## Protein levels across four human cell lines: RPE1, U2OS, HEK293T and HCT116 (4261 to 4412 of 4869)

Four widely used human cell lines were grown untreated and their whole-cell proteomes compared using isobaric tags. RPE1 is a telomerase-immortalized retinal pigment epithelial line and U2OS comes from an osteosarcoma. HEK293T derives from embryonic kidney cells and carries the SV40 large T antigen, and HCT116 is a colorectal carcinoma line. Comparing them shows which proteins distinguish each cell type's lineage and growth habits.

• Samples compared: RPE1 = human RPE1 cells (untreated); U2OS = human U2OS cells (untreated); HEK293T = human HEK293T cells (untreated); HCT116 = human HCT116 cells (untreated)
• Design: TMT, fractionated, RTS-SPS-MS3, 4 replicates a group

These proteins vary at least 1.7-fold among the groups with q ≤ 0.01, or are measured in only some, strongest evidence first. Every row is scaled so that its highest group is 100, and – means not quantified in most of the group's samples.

E2F3 (Transcription factor E2F3) [O00716]: RPE1 = 83, U2OS = 55, HEK293T = 85, HCT116 = 100; PLCL2 (Inactive phospholipase C-like protein 2) [Q9UPR0]: RPE1 = 50, U2OS = 60, HEK293T = 100, HCT116 = 46; KAT6B (Histone acetyltransferase KAT6B) [Q8WYB5]: RPE1 = 31, U2OS = 86, HEK293T = 80, HCT116 = 100; NEK2 (Serine/threonine-protein kinase Nek2) [P51955]: RPE1 = 51, U2OS = 55, HEK293T = 100, HCT116 = 59; KMT5A (N-lysine methyltransferase KMT5A) [Q9NQR1]: RPE1 = 78, U2OS = 54, HEK293T = 84, HCT116 = 100; SLC25A22 (Mitochondrial glutamate carrier 1) [Q9H936]: RPE1 = 59, U2OS = 49, HEK293T = 55, HCT116 = 100; TRMT6 (tRNA (adenine(58)-N(1))-methyltransferase non-catalytic subunit TRM6) [Q9UJA5]: RPE1 = 53, U2OS = 89, HEK293T = 100, HCT116 = 55; ZFC3H1 (Zinc finger C3H1 domain-containing protein) [O60293]: RPE1 = 59, U2OS = 58, HEK293T = 100, HCT116 = 76.
TTC8 (Tetratricopeptide repeat protein 8) [Q8TAM2]: RPE1 = 63, U2OS = 51, HEK293T = 100, HCT116 = 74; DCAF7 (DDB1- and CUL4-associated factor 7) [P61962]: RPE1 = 70, U2OS = 38, HEK293T = 100, HCT116 = 67; RER1 (Protein RER1) [O15258]: RPE1 = 100, U2OS = 67, HEK293T = 55, HCT116 = 79; BBS1 (BBSome complex member BBS1) [Q8NFJ9]: RPE1 = 61, U2OS = 53, HEK293T = 100, HCT116 = 49; GINS3 (DNA replication complex GINS protein PSF3) [Q9BRX5]: RPE1 = 57, U2OS = 100, HEK293T = 53, HCT116 = 36; RRP36 (Ribosomal RNA processing protein 36 homolog) [Q96EU6]: RPE1 = 54, U2OS = 77, HEK293T = 73, HCT116 = 100; XPNPEP3 (Xaa-Pro aminopeptidase 3) [Q9NQH7]: RPE1 = 57, U2OS = 66, HEK293T = 100, HCT116 = 97; TTC5 (Tetratricopeptide repeat protein 5) [Q8N0Z6]: RPE1 = 56, U2OS = 72, HEK293T = 100, HCT116 = 77.
TMUB1 (Transmembrane and ubiquitin-like domain-containing protein 1) [Q9BVT8]: RPE1 = 90, U2OS = 54, HEK293T = 100, HCT116 = 88; HAT1 (Histone acetyltransferase type B catalytic subunit) [O14929]: RPE1 = 58, U2OS = 65, HEK293T = 100, HCT116 = 76; PLEKHF1 (Pleckstrin homology domain-containing family F member 1) [Q96S99]: RPE1 = 100, U2OS = 74, HEK293T = 55, HCT116 = 99; PIN1 (Peptidyl-prolyl cis-trans isomerase NIMA-interacting 1) [Q13526]: RPE1 = 63, U2OS = 46, HEK293T = 100, HCT116 = 43; UTP6 (U3 small nucleolar RNA-associated protein 6 homolog) [Q9NYH9]: RPE1 = 55, U2OS = 81, HEK293T = 85, HCT116 = 100; GKAP1 (G kinase-anchoring protein 1) [Q5VSY0]: RPE1 = 74, U2OS = 94, HEK293T = 100, HCT116 = 54; LRSAM1 (E3 ubiquitin-protein ligase LRSAM1) [Q6UWE0]: RPE1 = 100, U2OS = 57, HEK293T = 55, HCT116 = 76; SLC30A7 (Zinc transporter 7) [Q8NEW0]: RPE1 = 100, U2OS = 93, HEK293T = 56, HCT116 = 60.
RMND1 (Required for meiotic nuclear division protein 1 homolog) [Q9NWS8]: RPE1 = 50, U2OS = 100, HEK293T = 70, HCT116 = 67; NFX1 (Transcriptional repressor NF-X1) [Q12986]: RPE1 = 58, U2OS = 63, HEK293T = 100, HCT116 = 57; CRNKL1 (Crooked neck-like protein 1) [Q9BZJ0]: RPE1 = 57, U2OS = 73, HEK293T = 100, HCT116 = 85; ALKBH1 (Nucleic acid dioxygenase ALKBH1) [Q13686]: RPE1 = 56, U2OS = 77, HEK293T = 99, HCT116 = 100; CUX1 (Homeobox protein cut-like 1) [P39880]: RPE1 = 100, U2OS = 69, HEK293T = 85, HCT116 = 57; KIF18B (Kinesin-like protein KIF18B) [Q86Y91]: RPE1 = 52, U2OS = 100, HEK293T = 80, HCT116 = 67; PHAF1 (Phagosome assembly factor 1) [Q9BSU1]: RPE1 = 50, U2OS = 73, HEK293T = 100, HCT116 = 74; KIAA2013 (Uncharacterized protein KIAA2013) [Q8IYS2]: RPE1 = 89, U2OS = 74, HEK293T = 53, HCT116 = 100.
DGUOK (Deoxyguanosine kinase, mitochondrial) [Q16854]: RPE1 = 51, U2OS = 100, HEK293T = 67, HCT116 = 69; ATG4C (Cysteine protease ATG4C) [Q96DT6]: RPE1 = 47, U2OS = 48, HEK293T = 100, HCT116 = 45; VPS72 (Vacuolar protein sorting-associated protein 72 homolog) [Q15906]: RPE1 = 54, U2OS = 60, HEK293T = 100, HCT116 = 68; GIGYF1 (GRB10-interacting GYF protein 1) [O75420]: RPE1 = 100, U2OS = 92, HEK293T = 67, HCT116 = 52; GRB2 (Growth factor receptor-bound protein 2) [P62993]: RPE1 = 53, U2OS = 62, HEK293T = 78, HCT116 = 100; LIMK2 (LIM domain kinase 2) [P53671]: RPE1 = 100, U2OS = 88, HEK293T = 42, HCT116 = 66; YKT6 (Synaptobrevin homolog YKT6) [O15498]: RPE1 = 78, U2OS = 100, HEK293T = 55, HCT116 = 61; DHX35 (Probable ATP-dependent RNA helicase DHX35) [Q9H5Z1]: RPE1 = 57, U2OS = 82, HEK293T = 80, HCT116 = 100.
QSOX2 (Sulfhydryl oxidase 2) [Q6ZRP7]: RPE1 = 91, U2OS = 75, HEK293T = 55, HCT116 = 100; XPNPEP1 (Xaa-Pro aminopeptidase 1) [Q9NQW7]: RPE1 = 100, U2OS = 73, HEK293T = 55, HCT116 = 76; TTL (Tubulin--tyrosine ligase) [Q8NG68]: RPE1 = 100, U2OS = 97, HEK293T = 74, HCT116 = 56; ABHD11 (sn-1-specific diacylglycerol lipase ABHD11) [Q8NFV4]: RPE1 = 96, U2OS = 35, HEK293T = 53, HCT116 = 100; U2AF1L5 (Splicing factor U2AF 35 kDa subunit-like protein) [P0DN76]: RPE1 = 100, U2OS = 60, HEK293T = 43, HCT116 = 49; RABAC1 (Prenylated Rab acceptor protein 1) [Q9UI14]: RPE1 = 100, U2OS = 56, HEK293T = 77, HCT116 = 58; PLBD2 (Putative phospholipase B-like 2) [Q8NHP8]: RPE1 = 100, U2OS = 71, HEK293T = 56, HCT116 = 62; POLG (DNA polymerase subunit gamma-1) [P54098]: RPE1 = 57, U2OS = 98, HEK293T = 100, HCT116 = 85.
UVRAG (UV radiation resistance-associated gene protein) [Q9P2Y5]: RPE1 = 98, U2OS = 70, HEK293T = 100, HCT116 = 54; KLHDC10 (Kelch domain-containing protein 10) [Q6PID8]: RPE1 = 73, U2OS = 46, HEK293T = 74, HCT116 = 100; MED30 (Mediator of RNA polymerase II transcription subunit 30) [Q96HR3]: RPE1 = 49, U2OS = 78, HEK293T = 100, HCT116 = 89; AMMECR1L (AMMECR1-like protein) [Q6DCA0]: RPE1 = 54, U2OS = 100, HEK293T = 91, HCT116 = 66; CHERP (Calcium homeostasis endoplasmic reticulum protein) [Q8IWX8]: RPE1 = 63, U2OS = 58, HEK293T = 100, HCT116 = 94; BRF1 (Transcription factor IIIB 90 kDa subunit) [Q92994]: RPE1 = 54, U2OS = 52, HEK293T = 79, HCT116 = 100; VPS4B (Vacuolar protein sorting-associated protein 4B) [O75351]: RPE1 = 86, U2OS = 100, HEK293T = 51, HCT116 = 84; PPME1 (Protein phosphatase methylesterase 1) [Q9Y570]: RPE1 = 57, U2OS = 100, HEK293T = 74, HCT116 = 90.
TPT1 (Translationally-controlled tumor protein) [P13693]: RPE1 = 100, U2OS = 72, HEK293T = 37, HCT116 = 62; YY1AP1 (YY1-associated protein 1) [Q9H869]: RPE1 = 49, U2OS = 62, HEK293T = 100, HCT116 = 69; TRIM65 (E3 ubiquitin-protein ligase TRIM65) [Q6PJ69]: RPE1 = 54, U2OS = 50, HEK293T = 83, HCT116 = 100; ASTE1 (Single-strand DNA endonuclease ASTE1) [Q2TB18]: RPE1 = 52, U2OS = 60, HEK293T = 100, HCT116 = 45; POT1 (Protection of telomeres protein 1) [Q9NUX5]: RPE1 = 100, U2OS = 53, HEK293T = 77, HCT116 = 96; CRELD2 (Protein disulfide isomerase CRELD2) [Q6UXH1]: RPE1 = 75, U2OS = 100, HEK293T = 50, HCT116 = 64; WBP11 (WW domain-binding protein 11) [Q9Y2W2]: RPE1 = 58, U2OS = 100, HEK293T = 83, HCT116 = 55; SIRT2 (NAD-dependent protein deacetylase sirtuin-2) [Q8IXJ6]: RPE1 = 100, U2OS = 57, HEK293T = 93, HCT116 = 45.
MIER1 (Mesoderm induction early response protein 1) [Q8N108]: RPE1 = 100, U2OS = 75, HEK293T = 97, HCT116 = 55; HMGCL (Hydroxymethylglutaryl-CoA lyase, mitochondrial) [P35914]: RPE1 = 100, U2OS = 75, HEK293T = 55, HCT116 = 75; PRKD1 (Serine/threonine-protein kinase D1) [Q15139]: RPE1 = 87, U2OS = 100, HEK293T = 81, HCT116 = 57; MRPL10 (Large ribosomal subunit protein uL10m) [Q7Z7H8]: RPE1 = 43, U2OS = 63, HEK293T = 82, HCT116 = 100; WDCP (WD repeat and coiled-coil-containing protein) [Q9H6R7]: RPE1 = 55, U2OS = 77, HEK293T = 100, HCT116 = 91; MKLN1 (Muskelin) [Q9UL63]: RPE1 = 62, U2OS = 49, HEK293T = 100, HCT116 = 80; TMTC3 (Protein O-mannosyl-transferase TMTC3) [Q6ZXV5]: RPE1 = 100, U2OS = 79, HEK293T = 73, HCT116 = 58; HELZ2 (3'-5' exoribonuclease HELZ2) [Q9BYK8]: RPE1 = 78, U2OS = 89, HEK293T = 57, HCT116 = 100.
LRPAP1 (Alpha-2-macroglobulin receptor-associated protein) [P30533]: RPE1 = 100, U2OS = 85, HEK293T = 56, HCT116 = 67; PPP1R8 (Nuclear inhibitor of protein phosphatase 1) [Q12972]: RPE1 = 61, U2OS = 54, HEK293T = 100, HCT116 = 74; NEURL4 (Neuralized-like protein 4) [Q96JN8]: RPE1 = 66, U2OS = 56, HEK293T = 100, HCT116 = 98; ALS2 (Alsin) [Q96Q42]: RPE1 = 100, U2OS = 52, HEK293T = 59, HCT116 = 62; CACHD1 (VWFA and cache domain-containing protein 1) [Q5VU97]: RPE1 = 48, U2OS = 62, HEK293T = 100, HCT116 = 52; ABHD4 ((Lyso)-N-acylphosphatidylethanolamine lipase) [Q8TB40]: RPE1 = 100, U2OS = 85, HEK293T = 51, HCT116 = 47; TAPT1 (Transmembrane anterior posterior transformation protein 1 homolog) [Q6NXT6]: RPE1 = 100, U2OS = 75, HEK293T = 83, HCT116 = 57; NOP56 (Nucleolar protein 56) [O00567]: RPE1 = 51, U2OS = 73, HEK293T = 85, HCT116 = 100.
KIAA1671 (Uncharacterized protein KIAA1671) [Q9BY89]: RPE1 = 94, U2OS = 65, HEK293T = 52, HCT116 = 100; CEP63 (Centrosomal protein of 63 kDa) [Q96MT8]: RPE1 = 100, U2OS = 69, HEK293T = 76, HCT116 = 52; ZNHIT2 (Zinc finger HIT domain-containing protein 2) [Q9UHR6]: RPE1 = 78, U2OS = 52, HEK293T = 100, HCT116 = 55; RGS12 (Regulator of G-protein signaling 12) [O14924]: RPE1 = 100, U2OS = 67, HEK293T = 46, HCT116 = 54; CSNK1D (Casein kinase I isoform delta) [P48730]: RPE1 = 52, U2OS = 71, HEK293T = 51, HCT116 = 100; TEPSIN (AP-4 complex accessory subunit Tepsin) [Q96N21]: RPE1 = 47, U2OS = 70, HEK293T = 100, HCT116 = 72; UBE2Q1 (Ubiquitin-conjugating enzyme E2 Q1) [Q7Z7E8]: RPE1 = 64, U2OS = 84, HEK293T = 100, HCT116 = 56; NR2C2AP (Nuclear receptor 2C2-associated protein) [Q86WQ0]: RPE1 = 75, U2OS = 52, HEK293T = 55, HCT116 = 100.
FOXO3 (Forkhead box protein O3) [O43524]: RPE1 = 83, U2OS = 49, HEK293T = 100, HCT116 = 55; IRAK1 (Interleukin-1 receptor-associated kinase 1) [P51617]: RPE1 = 80, U2OS = 79, HEK293T = 100, HCT116 = 50; DBF4 (Protein DBF4 homolog A) [Q9UBU7]: RPE1 = 55, U2OS = 93, HEK293T = 95, HCT116 = 100; RAB23 (Ras-related protein Rab-23) [Q9ULC3]: RPE1 = 100, U2OS = 97, HEK293T = 66, HCT116 = 56; DIPK1B (Divergent protein kinase domain 1B) [Q5VUD6]: RPE1 = 44, U2OS = 55, HEK293T = 100, HCT116 = 46; SEL1L (Protein sel-1 homolog 1) [Q9UBV2]: RPE1 = 100, U2OS = 81, HEK293T = 57, HCT116 = 70; SLIRP (SRA stem-loop-interacting RNA-binding protein, mitochondrial) [Q9GZT3]: RPE1 = 42, U2OS = 100, HEK293T = 34, HCT116 = 68; PLCH1 (1-phosphatidylinositol 4,5-bisphosphate phosphodiesterase eta-1) [Q4KWH8]: RPE1 = 77, U2OS = 48, HEK293T = 87, HCT116 = 100.
POLA2 (DNA polymerase alpha subunit B) [Q14181]: RPE1 = 66, U2OS = 57, HEK293T = 100, HCT116 = 57; TMEM167B (Protein kish-B) [Q9NRX6]: RPE1 = 92, U2OS = 100, HEK293T = 55, HCT116 = 63; CLDND1 (Claudin domain-containing protein 1) [Q9NY35]: RPE1 = 84, U2OS = 94, HEK293T = 53, HCT116 = 100; GNB2 (Guanine nucleotide-binding protein G(I)/G(S)/G(T) subunit beta-2) [P62879]: RPE1 = 100, U2OS = 96, HEK293T = 51, HCT116 = 78; RBM12B (RNA-binding protein 12B) [Q8IXT5]: RPE1 = 57, U2OS = 77, HEK293T = 72, HCT116 = 100; NCK1 (SH2/SH3 adapter protein NCK1) [P16333]: RPE1 = 100, U2OS = 55, HEK293T = 96, HCT116 = 82; SMG9 (Nonsense-mediated mRNA decay factor SMG9) [Q9H0W8]: RPE1 = 81, U2OS = 100, HEK293T = 50, HCT116 = 67; OAT (Ornithine aminotransferase, mitochondrial) [P04181]: RPE1 = 100, U2OS = 48, HEK293T = 99, HCT116 = 84.
PNISR (Arginine/serine-rich protein PNISR) [Q8TF01]: RPE1 = 63, U2OS = 54, HEK293T = 89, HCT116 = 100; PNKD (Probable thioesterase PNKD) [Q8N490]: RPE1 = 55, U2OS = 59, HEK293T = 100, HCT116 = 65; PTPRA (Receptor-type tyrosine-protein phosphatase alpha) [P18433]: RPE1 = 74, U2OS = 53, HEK293T = 74, HCT116 = 100; KBTBD4 (Kelch repeat and BTB domain-containing protein 4) [Q9NVX7]: RPE1 = 88, U2OS = 100, HEK293T = 52, HCT116 = 76; SLC25A4 (ADP/ATP translocase 1) [P12235]: RPE1 = 100, U2OS = 51, HEK293T = 89, HCT116 = 59; CSTF2 (Cleavage stimulation factor subunit 2) [P33240]: RPE1 = 54, U2OS = 93, HEK293T = 100, HCT116 = 70; MED6 (Mediator of RNA polymerase II transcription subunit 6) [O75586]: RPE1 = 53, U2OS = 71, HEK293T = 100, HCT116 = 86; HSPA9 (Stress-70 protein, mitochondrial) [P38646]: RPE1 = 57, U2OS = 59, HEK293T = 72, HCT116 = 100.
METTL17 (Ribosome assembly protein METTL17, mitochondrial) [Q9H7H0]: RPE1 = 52, U2OS = 100, HEK293T = 89, HCT116 = 77; XPO6 (Exportin-6) [Q96QU8]: RPE1 = 77, U2OS = 53, HEK293T = 100, HCT116 = 85; ITPK1 (Inositol-tetrakisphosphate 1-kinase) [Q13572]: RPE1 = 54, U2OS = 49, HEK293T = 68, HCT116 = 100; ACYP1 (Acylphosphatase-1) [P07311]: RPE1 = 60, U2OS = 55, HEK293T = 100, HCT116 = 99; MTMR3 (Phosphatidylinositol-3,5-bisphosphate 3-phosphatase MTMR3) [Q13615]: RPE1 = 56, U2OS = 79, HEK293T = 100, HCT116 = 68; TTI1 (TELO2-interacting protein 1 homolog) [O43156]: RPE1 = 52, U2OS = 82, HEK293T = 56, HCT116 = 100; SPA17 (Sperm surface protein Sp17) [Q15506]: RPE1 = 91, U2OS = 69, HEK293T = 100, HCT116 = 54; SHB (SH2 domain-containing adapter protein B) [Q15464]: RPE1 = 100, U2OS = 54, HEK293T = 61, HCT116 = 58.
CASP3 (Caspase-3) [P42574]: RPE1 = 100, U2OS = 68, HEK293T = 65, HCT116 = 50; MRPL46 (Large ribosomal subunit protein mL46) [Q9H2W6]: RPE1 = 100, U2OS = 95, HEK293T = 44, HCT116 = 39; ASAH1 (Acid ceramidase) [Q13510]: RPE1 = 100, U2OS = 94, HEK293T = 57, HCT116 = 60; NUDCD3 (NudC domain-containing protein 3) [Q8IVD9]: RPE1 = 100, U2OS = 72, HEK293T = 55, HCT116 = 63; FOXP4 (Forkhead box protein P4) [Q8IVH2]: RPE1 = 74, U2OS = 100, HEK293T = 72, HCT116 = 55; HMGB2 (High mobility group protein B2) [P26583]: RPE1 = 52, U2OS = 59, HEK293T = 59, HCT116 = 100; RNF126 (E3 ubiquitin-protein ligase RNF126) [Q9BV68]: RPE1 = 57, U2OS = 44, HEK293T = 63, HCT116 = 100; R3HDM2 (R3H domain-containing protein 2) [Q9Y2K5]: RPE1 = 100, U2OS = 50, HEK293T = 76, HCT116 = 63.
FAM204A (Protein FAM204A) [Q9H8W3]: RPE1 = 57, U2OS = 46, HEK293T = 64, HCT116 = 100; KIAA0753 (Protein moonraker) [Q2KHM9]: RPE1 = 100, U2OS = 41, HEK293T = 87, HCT116 = 62; PEF1 (Peflin) [Q9UBV8]: RPE1 = 71, U2OS = 51, HEK293T = 100, HCT116 = 52; PTPRS (Receptor-type tyrosine-protein phosphatase S) [Q13332]: RPE1 = 76, U2OS = 75, HEK293T = 100, HCT116 = 55; SENP7 (Sentrin-specific protease 7) [Q9BQF6]: RPE1 = 56, U2OS = 65, HEK293T = 100, HCT116 = 55; ELOVL5 (Very long chain fatty acid elongase 5) [Q9NYP7]: RPE1 = 43, U2OS = 100, HEK293T = 71, HCT116 = 32; MRPL15 (Large ribosomal subunit protein uL15m) [Q9P015]: RPE1 = 100, U2OS = 69, HEK293T = 46, HCT116 = 49; CD2AP (CD2-associated protein) [Q9Y5K6]: RPE1 = 87, U2OS = 100, HEK293T = 54, HCT116 = 78.
UEVLD (Ubiquitin-conjugating enzyme E2 variant 3) [Q8IX04]: RPE1 = 100, U2OS = 88, HEK293T = 56, HCT116 = 67; ASB3 (Ankyrin repeat and SOCS box protein 3) [Q9Y575]: RPE1 = 64, U2OS = 52, HEK293T = 100, HCT116 = 91; BRPF3 (Bromodomain and PHD finger-containing protein 3) [Q9ULD4]: RPE1 = 56, U2OS = 100, HEK293T = 55, HCT116 = 51; DDX56 (Probable ATP-dependent RNA helicase DDX56) [Q9NY93]: RPE1 = 57, U2OS = 80, HEK293T = 91, HCT116 = 100; PALS2 (Protein PALS2) [Q9NZW5]: RPE1 = 67, U2OS = 100, HEK293T = 97, HCT116 = 51; TTC21B (Tetratricopeptide repeat protein 21B) [Q7Z4L5]: RPE1 = 79, U2OS = 58, HEK293T = 100, HCT116 = 57; CCNC (Cyclin-C) [P24863]: RPE1 = 50, U2OS = 62, HEK293T = 75, HCT116 = 100; CCNH (Cyclin-H) [P51946]: RPE1 = 55, U2OS = 96, HEK293T = 69, HCT116 = 100.
CEBPZ (CCAAT/enhancer-binding protein zeta) [Q03701]: RPE1 = 57, U2OS = 100, HEK293T = 100, HCT116 = 82; UBE2I (SUMO-conjugating enzyme UBC9) [P63279]: RPE1 = 100, U2OS = 81, HEK293T = 38, HCT116 = 40; BRMS1 (Breast cancer metastasis-suppressor 1) [Q9HCU9]: RPE1 = 49, U2OS = 82, HEK293T = 52, HCT116 = 100; ATG2A (Autophagy-related protein 2 homolog A) [Q2TAZ0]: RPE1 = 92, U2OS = 69, HEK293T = 100, HCT116 = 56; DMXL1 (DmX-like protein 1) [Q9Y485]: RPE1 = 74, U2OS = 71, HEK293T = 100, HCT116 = 57; IFIT5 (Interferon-induced protein with tetratricopeptide repeats 5) [Q13325]: RPE1 = 84, U2OS = 91, HEK293T = 47, HCT116 = 100; SEC61B (Protein transport protein Sec61 subunit beta) [P60468]: RPE1 = 100, U2OS = 70, HEK293T = 53, HCT116 = 59; PHF20 (PHD finger protein 20) [Q9BVI0]: RPE1 = 49, U2OS = 57, HEK293T = 84, HCT116 = 100.